== Human colorectal cancer: normal colon, primary tumour and liver metastasis proteomes from FFPE tissue ==

Formalin-fixed, paraffin-embedded surgical tissue was collected from colorectal cancer patients who had liver metastases. For each patient, normal colon, the primary colon tumour and the liver metastasis were sectioned, dissected and analysed by label-free proteomics. Comparing the three shows how the proteome shifts from normal colon to primary cancer and to its metastatic deposit in the liver.

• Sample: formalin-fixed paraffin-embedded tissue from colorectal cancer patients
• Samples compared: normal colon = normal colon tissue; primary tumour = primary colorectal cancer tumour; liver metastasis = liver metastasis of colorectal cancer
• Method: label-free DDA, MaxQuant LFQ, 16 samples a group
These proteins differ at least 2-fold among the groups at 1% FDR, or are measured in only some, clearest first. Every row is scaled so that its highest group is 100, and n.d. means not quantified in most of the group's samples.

• FCGBP: normal colon = 100, primary tumour = 6, liver metastasis = <1
• FLNC: normal colon = 100, primary tumour = 31, liver metastasis = 4
• CAV1: normal colon = 100, primary tumour = 27, liver metastasis = 9
• AOC3: normal colon = 100, primary tumour = 22, liver metastasis = 6
• FTL: normal colon = 8, primary tumour = 18, liver metastasis = 100
• CAVIN1: normal colon = 100, primary tumour = 33, liver metastasis = 10
• EHD2: normal colon = 100, primary tumour = 30, liver metastasis = 10
• MYH11: normal colon = 100, primary tumour = 27, liver metastasis = 8
• CNN1: normal colon = 100, primary tumour = 37, liver metastasis = 4
• DES: normal colon = 100, primary tumour = 29, liver metastasis = 7
• LAMB2: normal colon = 100, primary tumour = 23, liver metastasis = 5
• CA2: normal colon = 100, primary tumour = 16, liver metastasis = 17
• CKB: normal colon = 100, primary tumour = 34, liver metastasis = 9
• CA1: normal colon = 100, primary tumour = 16, liver metastasis = 18
• ADH1B: normal colon = 89, primary tumour = 10, liver metastasis = 100
• MUC2: normal colon = 100, primary tumour = 7, liver metastasis = 1
• Q2TUW9 (Lactotransferrin): normal colon = 4, primary tumour = 52, liver metastasis = 100
• TUBB2B: normal colon = 100, primary tumour = 35, liver metastasis = 24
• TPM1: normal colon = 100, primary tumour = 54, liver metastasis = 16
• ACAA1: normal colon = 23, primary tumour = 33, liver metastasis = 100
• SELENBP1: normal colon = 100, primary tumour = 26, liver metastasis = 31
• LPP: normal colon = 100, primary tumour = 54, liver metastasis = 24
• MYLK: normal colon = 100, primary tumour = 53, liver metastasis = 15
• FUCA1: normal colon = 100, primary tumour = 24, liver metastasis = 22
• MYO1C: normal colon = 100, primary tumour = 44, liver metastasis = 32
• S100A11: normal colon = 36, primary tumour = 93, liver metastasis = 100
• CAPG: normal colon = 35, primary tumour = 57, liver metastasis = 100
• LYZ: normal colon = 20, primary tumour = 87, liver metastasis = 100
• TPM2: normal colon = 100, primary tumour = 67, liver metastasis = 19
• VCL: normal colon = 100, primary tumour = 49, liver metastasis = 29
• HEL-S-95n: normal colon = 23, primary tumour = 47, liver metastasis = 100
• PDCD4: normal colon = 100, primary tumour = 39, liver metastasis = 31
• TAGLN: normal colon = 100, primary tumour = 67, liver metastasis = 15
• CES1: normal colon = 36, primary tumour = 12, liver metastasis = 100
• PLS3: normal colon = 35, primary tumour = 82, liver metastasis = 100
• STAT1: normal colon = 39, primary tumour = 97, liver metastasis = 100
• CSRP1: normal colon = 100, primary tumour = 59, liver metastasis = 25
• GNA11: normal colon = 100, primary tumour = 57, liver metastasis = 49
• VTN: normal colon = 25, primary tumour = 23, liver metastasis = 100
• DCXR: normal colon = 33, primary tumour = 32, liver metastasis = 100
• DCN: normal colon = 100, primary tumour = 29, liver metastasis = 19
• PDLIM7: normal colon = 100, primary tumour = 58, liver metastasis = 21
• ALDH1A1: normal colon = 100, primary tumour = 28, liver metastasis = 69
• APOE: normal colon = 22, primary tumour = 16, liver metastasis = 100
• LAMA4: normal colon = 100, primary tumour = 35, liver metastasis = 24
• TNS1: normal colon = 100, primary tumour = 30, liver metastasis = 22
• CAMK2D: normal colon = 100, primary tumour = 55, liver metastasis = 48
• CYB5A: normal colon = 51, primary tumour = 32, liver metastasis = 100
• PLG: normal colon = 37, primary tumour = 23, liver metastasis = 100
• POR: normal colon = 35, primary tumour = 51, liver metastasis = 100
• LGALS4: normal colon = 100, primary tumour = 34, liver metastasis = 23
• S100A9: normal colon = 19, primary tumour = 70, liver metastasis = 100
• TYMP: normal colon = 33, primary tumour = 70, liver metastasis = 100
• APOB: normal colon = 56, primary tumour = 22, liver metastasis = 100
• TKFC: normal colon = 31, primary tumour = 50, liver metastasis = 100
• FLNA: normal colon = 100, primary tumour = 50, liver metastasis = 31
• MYL6: normal colon = 100, primary tumour = 58, liver metastasis = 34
• LAMA5: normal colon = 100, primary tumour = 33, liver metastasis = 28
• A8K6Q8 (Transferrin receptor protein 1): normal colon = 33, primary tumour = 100, liver metastasis = 80
• THBS1: normal colon = 24, primary tumour = 48, liver metastasis = 100
• ADH5: normal colon = 100, primary tumour = 47, liver metastasis = 46
• LAMC1: normal colon = 100, primary tumour = 43, liver metastasis = 35
• MAOB: normal colon = 92, primary tumour = 27, liver metastasis = 100
• F2: normal colon = 48, primary tumour = 28, liver metastasis = 100
• CTSD: normal colon = 41, primary tumour = 41, liver metastasis = 100
• EPHX1: normal colon = 82, primary tumour = 35, liver metastasis = 100
• COL6A3: normal colon = 100, primary tumour = 37, liver metastasis = 31
• PFKM: normal colon = 100, primary tumour = 55, liver metastasis = 48
• COL6A2: normal colon = 100, primary tumour = 38, liver metastasis = 32
• COMT: normal colon = 47, primary tumour = 80, liver metastasis = 100
• MYL9: normal colon = 100, primary tumour = 71, liver metastasis = 37
• ACADS: normal colon = 100, primary tumour = 39, liver metastasis = 53
• GSTK1: normal colon = 48, primary tumour = 70, liver metastasis = 100
• PRKACB: normal colon = 100, primary tumour = 55, liver metastasis = 46
• UGDH: normal colon = 100, primary tumour = 37, liver metastasis = 43
• ANXA3: normal colon = 38, primary tumour = 82, liver metastasis = 100
• ACAT1: normal colon = 71, primary tumour = 41, liver metastasis = 100
• PARVA: normal colon = 100, primary tumour = 69, liver metastasis = 40
• RRAS: normal colon = 100, primary tumour = 57, liver metastasis = 40
• S100A8: normal colon = 22, primary tumour = 89, liver metastasis = 100
• ALDH3A2: normal colon = 89, primary tumour = 46, liver metastasis = 100
• UCHL3: normal colon = 48, primary tumour = 100, liver metastasis = 87
• HSD17B4: normal colon = 42, primary tumour = 53, liver metastasis = 100
• FERMT2: normal colon = 100, primary tumour = 52, liver metastasis = 41
• F13A1: normal colon = 100, primary tumour = 27, liver metastasis = 30
• ALDH6A1: normal colon = 69, primary tumour = 37, liver metastasis = 100
• NID1: normal colon = 100, primary tumour = 44, liver metastasis = 37
• COL6A1: normal colon = 100, primary tumour = 43, liver metastasis = 36
• SERPINH1: normal colon = 46, primary tumour = 100, liver metastasis = 77
• CLU: normal colon = 52, primary tumour = 32, liver metastasis = 100
• PSAP: normal colon = 48, primary tumour = 69, liver metastasis = 100
• FTH1: normal colon = 35, primary tumour = 57, liver metastasis = 100
• CKMT1A: normal colon = 100, primary tumour = 59, liver metastasis = 31
• GCA: normal colon = 48, primary tumour = 74, liver metastasis = 100
• ASS1: normal colon = 38, primary tumour = 42, liver metastasis = 100
• ACTC1/ACTA1: normal colon = 100, primary tumour = 69, liver metastasis = 44
• TGFB1I1: normal colon = 100, primary tumour = 62, liver metastasis = 36
• COL12A1: normal colon = 23, primary tumour = 100, liver metastasis = 79
• SLC25A13: normal colon = 46, primary tumour = 58, liver metastasis = 100
• HSPG2: normal colon = 100, primary tumour = 52, liver metastasis = 44
• TES: normal colon = 100, primary tumour = 71, liver metastasis = 47
• CAT: normal colon = 72, primary tumour = 50, liver metastasis = 100
• APOA4: normal colon = 100, primary tumour = 33, liver metastasis = 98
• LGALS3: normal colon = 100, primary tumour = 65, liver metastasis = 47
• VWA1: normal colon = 100, primary tumour = 75, liver metastasis = 42
• CTSB: normal colon = 47, primary tumour = 54, liver metastasis = 100
• KNG1: normal colon = 61, primary tumour = 33, liver metastasis = 100
• ACSL1: normal colon = 43, primary tumour = 37, liver metastasis = 100
• GYG1: normal colon = 100, primary tumour = 50, liver metastasis = 60
• RSU1: normal colon = 100, primary tumour = 62, liver metastasis = 45
• SH3BGRL: normal colon = 100, primary tumour = 62, liver metastasis = 46
• COL15A1: normal colon = 100, primary tumour = 68, liver metastasis = 40
• AKR1C1: normal colon = 66, primary tumour = 38, liver metastasis = 100
• A2M: normal colon = 100, primary tumour = 41, liver metastasis = 68
• GGT5: normal colon = 40, primary tumour = 49, liver metastasis = 100
• DSTN: normal colon = 100, primary tumour = 67, liver metastasis = 48
• PCK2: normal colon = 56, primary tumour = 38, liver metastasis = 100
• B2R8I2 (Histidine-rich glycoprotein): normal colon = 56, primary tumour = 35, liver metastasis = 100
• GRHPR: normal colon = 75, primary tumour = 50, liver metastasis = 100
• ITGB1: normal colon = 100, primary tumour = 66, liver metastasis = 50
• CALD1: normal colon = 100, primary tumour = 77, liver metastasis = 35
• ITIH2: normal colon = 60, primary tumour = 38, liver metastasis = 100
• ITIH4: normal colon = 80, primary tumour = 36, liver metastasis = 100
• C1R: normal colon = 38, primary tumour = 51, liver metastasis = 100
• LUM: normal colon = 100, primary tumour = 41, liver metastasis = 32
• AGR2: normal colon = 100, primary tumour = 61, liver metastasis = 32
• LTB4DH: normal colon = 76, primary tumour = 42, liver metastasis = 100
• ITGA1: normal colon = 100, primary tumour = 50, liver metastasis = 53
• NANS: normal colon = 100, primary tumour = 59, liver metastasis = 48
• SERPING1: normal colon = 65, primary tumour = 37, liver metastasis = 100
• APOA1: normal colon = 91, primary tumour = 42, liver metastasis = 100
• FERMT3: normal colon = 48, primary tumour = 64, liver metastasis = 100
• Q96K68 (cDNA FLJ14473 fis, clone MAMMA1001080, highly similar to Homo sapiens SNC73 protein (SNC73) mRNA): normal colon = 100, primary tumour = 49, liver metastasis = 53
• GC: normal colon = 77, primary tumour = 41, liver metastasis = 100
• ORM1: normal colon = 100, primary tumour = 39, liver metastasis = 81
• HP: normal colon = 100, primary tumour = 44, liver metastasis = 90
• TF: normal colon = 100, primary tumour = 47, liver metastasis = 92
• ALB: normal colon = 100, primary tumour = 48, liver metastasis = 76
• C4A: normal colon = 74, primary tumour = 45, liver metastasis = 100
• CP: normal colon = 93, primary tumour = 48, liver metastasis = 100
• PALLD: normal colon = 100, primary tumour = 78, liver metastasis = 45
• A8K5T0 (Complement factor H): normal colon = 82, primary tumour = 46, liver metastasis = 100
• IGL@: normal colon = 100, primary tumour = 46, liver metastasis = 70
• A1BG: normal colon = 97, primary tumour = 48, liver metastasis = 100
• HPX: normal colon = 100, primary tumour = 49, liver metastasis = 91
• ORM2: normal colon = 100, primary tumour = 46, liver metastasis = 80
• IGHM: normal colon = 100, primary tumour = 48, liver metastasis = 56
• COL14A1: normal colon = 100, primary tumour = 50, liver metastasis = 46
• AHSG: normal colon = 100, primary tumour = 49, liver metastasis = 82
• IQGAP2: normal colon = 100, primary tumour = 49, liver metastasis = 69
• TTR: normal colon = 100, primary tumour = 48, liver metastasis = 86
• DPYSL3: normal colon = 100, primary tumour = 92, liver metastasis = 49

Normal colon is highest in smooth-muscle proteins of the bowel wall (MYH11, desmin, calponin-1, tropomyosins) and in goblet-cell mucus proteins such as MUC2 and FCGBP, which are nearly lost in tumour and metastasis. The liver metastasis peaks in hepatocyte enzymes such as ASS1, sorbitol dehydrogenase and peroxisomal ACAA1. These probably come at least partly from surrounding liver parenchyma in the resected tissue and are not tumour-intrinsic, and differences generally reflect tissue composition as much as changes in the cancer cells.